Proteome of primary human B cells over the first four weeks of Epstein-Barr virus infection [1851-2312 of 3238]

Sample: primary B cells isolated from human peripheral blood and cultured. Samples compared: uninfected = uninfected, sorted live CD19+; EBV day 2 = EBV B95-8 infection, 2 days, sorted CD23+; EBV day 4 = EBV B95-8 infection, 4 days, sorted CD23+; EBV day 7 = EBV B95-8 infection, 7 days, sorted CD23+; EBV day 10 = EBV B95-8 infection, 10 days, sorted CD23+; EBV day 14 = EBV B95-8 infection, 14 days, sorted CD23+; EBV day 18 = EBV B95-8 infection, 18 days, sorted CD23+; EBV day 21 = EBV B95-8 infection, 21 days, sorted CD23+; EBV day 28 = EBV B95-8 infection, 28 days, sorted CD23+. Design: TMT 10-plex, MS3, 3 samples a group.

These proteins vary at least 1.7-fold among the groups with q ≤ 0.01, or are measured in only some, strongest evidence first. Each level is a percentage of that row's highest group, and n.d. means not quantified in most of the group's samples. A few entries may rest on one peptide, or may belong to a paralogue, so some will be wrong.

Symbol	uninfected	EBV day 2	EBV day 4	EBV day 7	EBV day 10	EBV day 14	EBV day 18	EBV day 21	EBV day 28
RUSF1	100	58	45	43	52	56	68	63	74
SMARCA2	100	63	47	53	54	53	55	59	59
VPS18	100	68	45	47	45	43	45	44	50
MTHFS	100	80	71	67	66	61	60	65	56
GMFG	100	60	45	54	54	56	59	56	48
STOML2	52	64	85	87	97	98	100	99	96
IDI1	39	97	99	100	85	87	78	67	77
CXXC1	100	84	67	59	62	58	60	56	58
NOP16	47	100	84	85	74	71	62	69	65
TMED10	60	52	48	62	71	79	100	86	84
INF2	45	52	93	100	100	90	81	75	75
TCOF1	100	81	68	65	58	57	54	52	51
HAUS5	67	49	100	92	91	86	81	82	82
NUDT2	46	42	62	75	83	83	100	94	86
AK3	99	53	49	66	80	89	96	92	100
DPP7	100	55	34	35	36	37	43	37	37
APOOL	100	77	49	45	48	49	52	53	56
BAZ1A	43	93	100	76	62	59	52	63	56
TACC3	63	40	100	85	83	80	67	82	62
CYB5R1	100	73	43	42	46	49	53	56	48
NSA2	41	100	86	92	79	82	71	87	80
UGP2	100	66	45	48	51	54	61	61	53
CRTC2	100	69	53	54	53	53	53	51	49
ARGLU1	100	81	59	56	52	54	53	49	56
HK1	100	69	51	54	54	57	56	53	54
SP1	100	78	55	55	54	52	56	54	52
PIK3CD	100	67	53	53	56	59	57	60	62
POU2F2	58	100	61	53	49	42	46	43	43
CEP152	48	76	100	94	86	86	79	80	79
UQCRB	100	68	52	49	55	58	55	59	61
IPO9	51	57	84	91	95	93	100	95	94
FAM76B	100	74	63	60	61	55	59	54	55
DOT1L	31	99	100	85	84	79	63	70	67
RRP1B	48	69	100	88	74	70	64	63	61
LIMK1	83	48	72	79	87	83	96	97	100
TXLNG	45	100	98	83	69	67	56	61	59
ATXN10	52	97	100	87	83	85	87	90	84
DCAF16	45	61	95	93	100	84	84	81	65
ARAF	100	73	53	51	57	55	60	59	60
ITSN1	100	65	55	52	53	49	51	50	50
TOR1AIP2	55	55	80	82	91	92	100	97	100
FGFR1OP2	100	75	50	48	54	47	52	51	54
TFAM	100	71	50	50	53	49	51	51	54
SIPA1L1	100	95	60	52	54	56	55	58	60
PRRC2B	40	74	100	73	66	57	47	63	52
GNB4	100	66	53	48	51	51	52	52	58
ADPRH	100	71	43	47	54	59	62	62	72
SH3GLB2	100	59	53	60	62	61	62	61	55
AGPAT5	100	64	46	45	47	51	56	56	57
TMOD2	100	59	45	46	46	48	48	48	46
NIT2	62	54	75	86	95	94	98	100	90
RPS27A	52	67	100	90	92	93	91	92	89
SIVA1	26	45	100	95	84	67	57	79	88
MBD3	43	74	100	80	68	56	51	53	49
LACTB2	57	60	93	94	92	94	100	92	91
PASK	85	47	96	92	98	93	100	88	94
PARP4	43	64	78	78	77	87	100	99	97
IARS1	53	84	98	95	100	99	98	94	90
POLD3	41	38	100	97	95	83	71	79	85
AGL	100	68	51	50	50	57	57	61	63
CALR	59	52	46	62	70	81	94	89	100
TTF1	44	72	100	87	80	73	62	69	71
ACSL1	43	48	53	70	77	86	92	100	95
NCEH1	100	53	46	47	52	60	56	61	76
PPAN	45	100	89	75	67	63	55	65	63
HNRNPLL	91	63	55	41	35	45	77	100	96
CAPZA2	100	58	50	53	60	58	66	60	57
PIN1	51	61	80	84	86	83	100	100	85
LBR	100	69	50	54	57	51	57	56	56
CHORDC1	56	100	71	63	55	62	52	57	57
GEMIN4	39	90	100	83	67	65	56	60	64
MGME1	58	47	100	94	84	75	79	77	75
TIGAR	40	79	99	100	95	85	86	89	85
MFSD6	40	43	56	74	77	96	92	100	95
SLC33A1	51	43	48	57	65	82	100	89	94
MAP3K3	100	68	56	52	56	53	54	53	55
COX7A2L	100	71	58	53	50	55	48	54	52
WAS	100	74	61	60	61	57	61	57	56
RRP12	52	100	90	78	72	70	65	67	64
GSTK1	100	59	47	59	59	60	61	53	53
NKRF	50	80	100	87	83	76	74	76	76
HLA-C	61	54	49	60	66	75	80	90	100
SLFN13	46	33	86	90	91	96	100	100	84
SLU7	84	100	76	67	64	61	57	60	55
RAP2C	100	56	42	41	38	44	42	47	41
ZNF592	100	69	63	56	53	52	48	52	53
MLYCD	100	72	43	44	44	48	47	48	43
MRPS7	48	76	100	98	97	97	92	95	97
PITHD1	100	70	56	54	56	53	56	49	49
AGA	100	64	41	49	55	63	74	75	79
RNF2	91	100	71	65	58	52	53	50	50
TAF7	94	100	61	61	60	56	59	58	57
RRAGA	100	75	42	39	40	45	49	48	49
POLR2M	100	68	59	58	56	54	56	52	56
FBXL3	100	66	67	55	48	47	48	51	49
SASS6	34	41	100	81	67	88	61	81	71
ERGIC2	36	40	48	62	77	88	86	85	100
COMMD1	59	53	72	82	84	80	100	97	91
UBE4A	50	72	99	100	96	98	98	98	97
FKBP15	70	53	64	77	88	91	100	91	90
XPO5	50	80	100	85	78	76	72	77	74
TMEM106A	100	76	49	42	40	48	49	59	49
BRD3	100	58	64	60	56	50	50	47	48
SLBP	36	39	100	80	66	63	50	65	63
GSTM4	75	51	56	86	91	95	100	98	100
ZFP62	100	63	46	49	50	49	55	56	57
RFC1	65	49	100	99	98	90	89	89	81
PIM2	34	37	44	52	73	68	100	91	76
SOAT1	37	48	86	100	98	95	90	93	96
GAPDHS	65	49	72	88	96	93	100	90	93
OLA1	54	62	84	87	95	92	100	99	95
USP36	47	82	100	88	78	71	63	69	68
CYBA	100	60	43	45	43	43	46	39	42
PRCC	100	80	64	58	58	61	59	58	57
SLC25A11	100	50	38	38	41	47	46	44	48
RGS10	46	52	81	98	95	100	87	95	76
TRMT10A	40	72	100	87	79	78	72	74	78
GGCT	65	55	83	100	95	89	89	82	71
TAF3	100	67	59	58	58	55	52	58	57
ISYNA1	37	31	80	82	100	93	86	86	78
MYH9	100	81	57	57	56	56	59	61	65
MICALL1	100	67	68	66	60	56	57	61	64
RCC2	100	81	65	65	59	54	49	50	51
BCKDHB	100	55	33	39	45	54	57	49	70
MRPS34	53	65	95	97	100	88	86	88	86
OTUD4	90	100	76	66	65	67	57	58	52
DKC1	100	88	68	63	58	57	55	57	51
MLF2	56	100	67	61	56	56	47	55	57
MTMR1	100	77	54	51	55	56	58	53	54
UAP1	36	61	100	96	83	89	91	87	73
UBA7	90	62	46	64	80	95	100	96	97
FKBP7	37	48	58	63	74	83	80	86	100
MRPS15	56	67	96	100	96	98	91	92	96
SGPL1	100	79	62	59	55	56	55	56	57
NDUFAF7	55	47	85	91	100	86	93	85	88
FBXL8	47	33	40	51	62	72	94	75	100
BCL7C	100	52	43	46	49	43	53	48	48
DTD1	100	74	66	59	54	50	54	51	52
ALDH16A1	100	70	58	53	53	49	53	49	49
DNAJA1	43	100	82	78	60	65	57	67	62
SCAF8	90	100	69	65	60	62	58	61	57
CHTOP	100	85	58	57	60	56	59	57	57
BRAF	100	73	47	46	50	52	55	52	56
CEP350	100	76	62	59	59	58	56	58	62
SEPTIN8	62	43	60	65	71	71	85	86	100
NCK1	100	61	53	53	54	54	56	52	52
DICER1	52	76	98	95	100	96	94	94	95
RPS6KA1	100	61	65	61	61	53	57	51	52
GATM	43	33	76	86	87	100	77	60	56
G6PD	100	78	76	69	64	59	58	54	53
GNL2	41	100	75	67	59	59	50	59	55
MYEF2	54	46	50	58	63	67	81	76	100
USF1	100	58	59	53	55	51	54	49	56
MRPS17	49	71	97	100	98	99	91	83	89
SGTA	51	85	98	98	100	99	98	98	100
MYL6	100	75	47	49	47	50	50	50	50
GRAMD4	100	57	38	41	45	44	38	36	35
HSPA9	53	78	100	95	91	90	86	94	90
EMC8	48	63	85	85	88	97	98	97	100
CHMP2B	100	85	62	58	63	59	58	55	58
SLIRP	45	70	100	90	87	88	79	81	86
EAF1	45	80	73	75	72	85	81	100	85
ZNF768	100	72	35	32	46	33	40	36	54
TUBE1	51	100	62	52	52	46	45	43	46
PRPSAP2	100	62	50	51	59	63	70	66	68
MRPS10	49	61	91	100	98	97	94	88	88
NXF1	69	100	67	69	54	54	52	52	49
SOS1	100	69	49	52	55	56	64	55	58
ODR4	57	62	67	75	82	85	96	92	100
CLEC17A	38	100	54	47	42	47	40	40	38
TEX2	50	71	100	100	98	96	85	87	84
PELO	49	70	86	92	99	95	100	98	99
SYNPO	100	70	34	53	65	81	70	59	63
CHURC1	42	100	48	50	42	40	44	49	45
KLF12	100	53	44	44	46	51	58	48	65
MIDEAS	100	61	53	65	68	71	74	72	72
AGMAT	97	100	69	53	52	51	43	40	46
VWA8	66	53	58	72	85	88	100	91	96
PLIN3	100	64	43	56	64	61	74	67	72
ARHGAP15	100	61	48	52	57	54	58	58	54
RIOK1	42	100	85	73	61	58	54	55	54
SLC25A51	100	79	55	51	53	56	52	57	53
APP	45	61	53	68	69	85	82	100	95
GABARAPL2	40	77	100	81	87	75	78	77	77
FTSJ3	54	97	100	93	90	84	80	86	80
PFKFB2	100	68	43	38	40	34	37	34	31
SPTY2D1	47	89	84	84	89	89	85	100	88
ALKBH1	39	76	100	79	78	79	67	74	82
GIGYF1	100	89	75	66	61	60	58	61	59
MCMBP	46	63	100	64	51	45	40	43	37
NR2C2AP	88	100	100	81	71	62	60	64	56
TTC4	43	88	100	80	72	63	62	67	62
GPS2	100	85	63	57	57	52	47	47	56
PIK3CB	89	58	51	55	60	71	74	75	100
CARD11	100	80	83	67	63	59	56	47	44
PRDX5	100	60	41	53	58	63	66	63	60
NRF1	100	75	48	53	49	50	55	52	43
RAB1B	100	69	40	31	46	50	47	44	65
RNF166	100	69	61	69	57	54	56	52	44
SPTAN1	100	46	54	59	65	67	71	65	60
CARNMT1	43	95	100	100	92	90	77	66	66
EIF2S3	54	88	100	90	84	86	84	85	81
ECH1	100	58	48	52	55	57	64	57	60
MYO9B	100	52	56	73	80	86	87	86	89
PDCD5	56	82	100	98	97	96	94	95	90
FBL	88	100	74	66	60	60	54	57	55
ABHD10	100	76	51	50	48	53	47	49	54
GLA	45	49	81	92	97	87	98	94	100
RPN1	58	50	54	66	78	91	100	95	96
GNA12	100	65	51	61	57	57	52	51	43
RDX	55	52	51	59	70	90	84	93	100
NT5C	100	79	55	56	58	58	55	56	52
AKR1A1	100	66	39	41	51	56	57	57	54
TMED5	69	45	53	65	75	91	100	90	91
NIP7	42	79	100	79	80	72	69	73	74
NIT1	100	60	55	48	54	53	60	53	56
HDAC4	71	100	64	53	56	54	54	43	43
NSUN5	100	100	82	69	63	56	55	59	55
FAM193B	43	64	89	93	100	93	96	95	88
RTN4	43	42	72	69	72	82	70	85	100
MYDGF	57	53	43	55	72	85	100	92	84
STK4	100	81	68	59	61	54	60	57	56
ZC3HAV1L	17	25	67	84	90	96	100	88	93
RBIS	37	100	59	50	40	43	39	42	32
PML	100	64	51	57	61	62	60	60	65
PNKP	100	77	62	56	55	53	56	58	67
APBB1IP	100	64	47	52	55	51	56	52	52
STAG2	100	74	61	55	54	52	52	51	53
EFR3A	100	68	54	53	54	52	52	53	59
MEMO1	53	72	96	94	100	91	96	100	90
CD79B	100	59	52	50	56	44	44	41	43
NUDT4	46	51	65	78	84	93	99	92	100
MYO18A	100	59	55	63	76	76	85	75	76
ZNF264	100	76	38	46	48	45	53	45	39
ODF2	100	98	53	54	54	63	54	56	56
DIABLO	100	75	55	57	60	62	64	59	61
RPP25L	47	73	100	89	79	69	63	63	52
IKZF3	100	79	64	62	59	55	58	58	61
PDCD11	52	84	100	96	88	85	77	87	80
FUNDC2	100	100	63	48	52	60	59	65	62
MTMR4	33	100	75	57	51	52	48	68	72
RAB14	100	71	57	54	55	52	53	50	50
STK11IP	100	84	52	45	40	46	43	47	42
CTTN	58	53	37	40	43	72	86	96	100
MCUB	79	52	69	77	83	78	94	95	100
HDGF	100	75	60	62	61	60	66	59	58
POP1	42	69	84	79	79	78	79	86	100
PEF1	100	66	43	47	53	51	52	49	52
MAGT1	42	46	49	63	67	76	85	100	84
SDAD1	60	100	91	77	68	63	59	65	56
EIF2S2	57	78	100	97	90	84	90	85	83
MMAA	100	61	53	50	54	56	61	66	73
PHF2	100	74	68	62	59	57	57	57	60
MAT2A	45	97	100	86	70	66	67	74	61
C1GALT1C1	45	66	67	75	82	89	100	98	88
CYRIB	100	88	67	69	65	61	54	49	46
MNDA	100	51	36	36	35	36	38	48	46
CARM1	52	55	81	89	100	96	95	99	96
GAB2	100	62	32	43	44	48	44	43	39
GEMIN2	55	56	77	84	93	97	99	100	99
STXBP3	100	69	59	56	57	57	55	59	56
ZNF644	73	100	78	63	61	54	50	53	57
MIS12	100	61	50	48	50	43	49	45	47
DUSP23	63	83	100	93	84	73	59	57	43
AP3S1	54	51	72	81	91	78	100	97	90
ADAP1	53	34	35	60	76	85	82	94	100
CAD	48	73	95	98	100	89	92	92	97
LYAR	44	88	100	95	86	80	76	78	76
AFF1	65	51	60	70	90	84	100	89	89
WDR43	51	96	100	86	79	75	69	77	72
SNU13	100	86	71	63	65	59	59	62	53
DOK2	52	41	69	91	100	89	90	84	77
ANGEL2	100	70	56	56	50	54	52	49	47
PRPF39	100	67	48	45	49	45	48	47	45
PDCD4	100	56	55	45	51	46	53	47	46
NOL8	52	91	100	90	82	78	72	74	68
HS2ST1	37	35	40	52	59	73	75	78	100
CARMIL2	100	78	65	63	66	60	57	52	55
TIMM50	51	86	100	89	84	81	75	89	90
DNAJC7	49	82	100	79	76	70	74	74	72
FYTTD1	100	95	61	59	58	61	56	57	51
USP1	28	62	100	80	63	59	51	69	47
GIGYF2	49	91	100	89	88	88	81	88	91
ACBD5	40	71	78	84	82	89	79	79	100
GSS	67	55	91	92	94	88	100	95	91
NDUFC1	100	71	56	55	51	61	63	61	51
DDX52	48	71	100	90	89	72	69	76	68
ADSS2	43	71	100	82	75	65	72	74	70
DNAJB4	43	99	78	78	90	91	97	93	100
TUBA1B	52	62	92	100	93	94	98	100	99
AMBRA1	40	100	66	54	54	62	48	50	57
TAF5	100	74	57	54	53	50	52	49	52
BYSL	53	98	100	89	76	79	66	73	70
ICAM3	100	62	47	48	53	57	59	57	62
STAT4	81	95	85	100	68	63	37	41	21
HSP90AA1	53	100	100	90	85	79	81	84	84
N4BP1	52	76	78	90	93	99	99	99	100
SAR1B	49	62	84	82	89	87	100	97	95
TP53RK	100	76	47	51	49	43	43	43	46
CBR1	100	76	69	64	60	54	55	51	48
HDAC7	100	78	63	61	55	51	56	42	38
HIBCH	100	63	55	64	74	73	81	73	81
WDR12	53	100	83	67	59	62	56	63	56
SPOUT1	47	82	100	82	75	68	65	73	70
NAXE	100	74	54	51	54	50	50	49	54
GRWD1	51	85	100	92	83	75	73	75	59
STK38	100	59	48	48	53	54	57	49	53
IMP4	51	87	100	86	81	81	70	73	73
NARF	39	44	76	90	96	91	100	86	84
ZHX1	44	93	100	87	77	71	73	78	73
DDHD1	53	54	56	71	83	94	95	100	99
TWF1	100	79	65	55	56	55	56	55	55
SRPRA	51	94	100	88	92	94	95	95	85
GDI2	100	81	78	69	66	60	61	56	55
ZNHIT6	39	100	81	78	66	71	61	73	61
TAP2	66	48	58	68	76	79	84	80	100
YEATS4	100	79	63	59	51	54	49	49	52
TSFM	52	73	100	97	91	90	90	84	86
PICALM	89	100	69	63	64	57	64	59	59
SYF2	92	100	64	57	59	54	53	54	52
MYH11	100	82	57	56	55	51	61	56	61
COQ3	52	50	77	93	100	99	95	90	91
BRCC3	100	64	51	44	48	48	49	51	43
SEC11A	100	64	51	51	60	58	77	72	69
PHRF1	100	96	63	60	58	59	58	56	57
UTP18	50	86	100	86	78	71	63	72	68
REXO4	51	97	100	96	93	89	80	95	91
SIRT1	100	95	82	72	63	57	60	61	54
IMP3	50	86	100	83	73	69	64	73	63
NENF	38	65	88	87	94	88	96	88	100
KIAA2013	67	54	63	75	84	87	99	98	100
TRUB2	35	83	100	75	62	59	48	73	70
ANKRD13A	100	58	46	52	50	52	46	46	50
PRDX2	100	44	47	59	60	65	69	58	52
ACAD8	100	52	38	43	46	48	53	45	44
CZIB	100	76	57	58	54	57	59	58	54
RPF1	60	100	77	73	56	62	50	60	43
KDM5B	34	58	62	74	100	86	92	62	73
MTPAP	52	81	100	87	77	77	67	70	65
LDLRAP1	50	44	70	79	87	89	100	82	79
NGLY1	100	64	43	49	53	61	59	58	51
CYFIP1	100	64	55	61	62	64	63	63	65
PLAGL2	100	92	58	55	47	57	37	49	64
HSDL2	88	53	57	75	91	94	100	87	88
TOP2B	100	64	55	57	62	56	64	62	60
LRPPRC	50	72	100	96	88	79	78	88	86
CARD8	100	65	52	54	53	53	54	47	51
NT5DC3	46	98	100	90	77	77	76	78	70
PUS7	45	100	98	85	84	83	71	72	68
DRAP1	100	84	64	66	63	60	60	60	57
EEFSEC	100	91	60	57	58	57	57	49	57
FNIP1	100	80	60	57	62	55	54	49	49
OXA1L	49	67	92	100	89	84	85	90	87
ZFP36	46	100	60	57	58	53	50	49	51
VARS1	100	96	80	65	59	58	53	54	62
TLE3	80	100	59	57	46	49	46	39	39
ZNF275	39	100	75	72	70	81	77	85	86
PPM1F	100	71	47	49	49	43	40	41	40
MRI1	70	49	77	90	95	95	96	93	100
ECSIT	48	73	94	89	95	91	88	90	100
FBXL17	100	76	45	45	50	47	42	47	47
ADD3	100	42	50	56	60	57	63	51	54
DHX15	100	90	74	61	60	60	57	58	61
MRPS9	52	66	100	96	95	92	91	93	91
TWNK	56	100	62	57	47	55	46	52	46
ACOT1	100	55	46	53	62	61	65	60	66
RAB30	100	62	50	42	47	48	54	50	49
MYO1G	100	51	50	60	69	84	83	80	90
UGGT1	100	68	48	57	69	77	88	83	81
EIF2S1	51	82	100	92	87	87	87	88	79
SERBP1	54	77	100	96	89	90	84	84	81
NAT9	36	100	52	54	50	53	57	55	62
NFRKB	100	90	64	62	59	56	56	56	55
AP1M1	100	63	57	55	57	55	61	58	56
CHP1	51	76	89	92	97	93	91	93	100
APRT	100	72	67	55	57	55	58	54	55
CGN	23	35	71	100	87	100	65	69	67
CUSTOS	53	76	100	97	96	88	87	89	84
CAPNS1	100	58	49	57	60	60	70	69	60
CARHSP1	72	49	90	89	100	88	100	82	87
ZNF362	100	46	60	64	66	57	57	55	44
MAX	100	86	68	65	65	66	59	60	48
UTP15	54	100	99	87	79	77	69	76	67
VRK3	100	87	54	49	52	45	52	41	50
OMA1	100	64	51	47	52	51	53	49	57
NOL7	67	100	67	61	58	58	45	53	56
GUK1	79	48	64	72	92	91	99	93	100
EEF2	57	93	100	90	86	85	85	92	88
LSM12	40	72	100	77	76	73	77	82	74
AP1S1	49	65	100	87	87	87	89	88	80
CEP164	73	100	61	57	51	53	47	53	45
KANSL1	100	78	59	58	55	52	55	51	55
KIF1B	72	50	65	75	84	100	87	92	99
SYAP1	41	50	66	69	77	75	82	87	100
HSD17B11	100	47	41	41	43	40	44	41	41
FBP1	100	82	28	27	26	29	24	28	32
TDRKH	100	86	61	63	63	50	51	49	53
COX4I1	100	71	50	56	52	58	52	53	61
DNAJC10	100	68	44	50	51	53	64	66	62
ATP13A1	49	47	64	71	85	92	100	89	93
PNO1	49	100	87	79	78	75	64	73	65
GOSR2	46	73	77	81	84	85	99	100	99
RAPGEF2	81	55	45	49	68	78	100	83	98
POLR1F	51	100	86	78	64	61	55	67	56
CMC2	56	56	83	89	92	90	94	88	100
GLRX3	53	70	100	95	95	83	92	92	86
ACTR3	100	70	54	58	56	58	60	58	52
RPL7	55	84	100	97	90	89	87	91	83
GFUS	100	76	70	61	59	57	63	60	53
IPO5	49	76	100	99	90	94	94	88	94
TIMM8A	100	82	54	58	55	58	60	57	48
TAF12	45	75	100	99	80	88	73	89	86
COMMD7	100	80	52	51	51	53	57	53	50
TINF2	100	84	59	56	56	56	55	54	58
ARPC5L	100	81	63	55	57	57	60	52	55
SUV39H1	40	42	100	89	72	76	66	85	72
HMOX1	41	42	22	25	38	57	51	100	72
EDF1	100	98	58	55	60	66	60	59	64
TUBG1	58	57	100	99	94	96	93	92	92
JAK1	100	79	84	69	66	65	53	52	50
ATE1	100	72	53	54	54	52	61	64	55
PMVK	49	63	80	86	100	87	100	98	92
CDKAL1	45	93	87	86	92	92	92	91	100
ABCB10	69	53	100	91	95	89	84	82	90
PIP4K2A	100	66	47	57	65	67	75	70	80
TXNL1	57	77	88	89	93	100	97	97	91
UTP20	52	84	100	85	75	73	65	71	68
SHQ1	32	100	78	62	49	60	48	52	42
ROCK1	100	57	65	74	75	77	79	73	70
SAAL1	42	62	100	81	71	61	61	62	64
JPT2	54	66	100	98	97	97	89	95	98
PLOD3	53	65	91	84	91	100	99	92	92
PDZD8	47	54	63	66	73	74	78	84	100
SQOR	100	61	41	54	52	55	58	61	53
AHR	39	37	42	52	56	76	68	100	75
CYC1	100	68	46	49	52	49	53	50	52
RAB31	50	48	77	94	100	93	91	75	67
BCAS3	100	59	40	49	58	58	69	71	71
SCP2	61	57	83	90	94	100	100	90	95
DHX33	39	82	100	88	75	70	67	72	71
XPC	100	77	53	62	60	59	59	60	61
PRELID1	22	100	48	50	43	49	34	52	45
ZBTB43	45	100	76	70	57	69	57	69	63
TVP23B	27	84	66	83	53	84	71	96	100
ERP29	100	59	50	67	72	73	87	79	89
MDN1	51	86	100	86	77	73	62	61	66
ZBP1	82	54	45	74	87	92	100	89	81
NT5C3A	54	51	75	85	88	82	100	89	89
FKBP8	55	67	83	82	89	86	98	97	100
KMT5A	89	100	45	54	59	63	59	62	53
GLG1	54	54	71	69	77	75	100	94	97
PTRH2	36	60	86	90	99	99	94	98	100
TRIM65	100	68	72	65	58	53	50	50	47
METTL14	100	63	55	63	66	66	73	69	64
TSEN54	52	84	100	95	79	66	62	63	60
IFT27	52	63	72	69	71	87	100	93	95
MOGS	100	62	49	47	50	55	62	58	68
ARPC1B	100	70	54	54	55	54	59	57	53
RRP1	57	100	100	93	85	87	78	76	80
NEK9	100	69	57	65	68	68	73	70	70
ICOSLG	100	79	47	43	49	49	43	48	53
DSE	49	37	57	80	79	100	86	100	96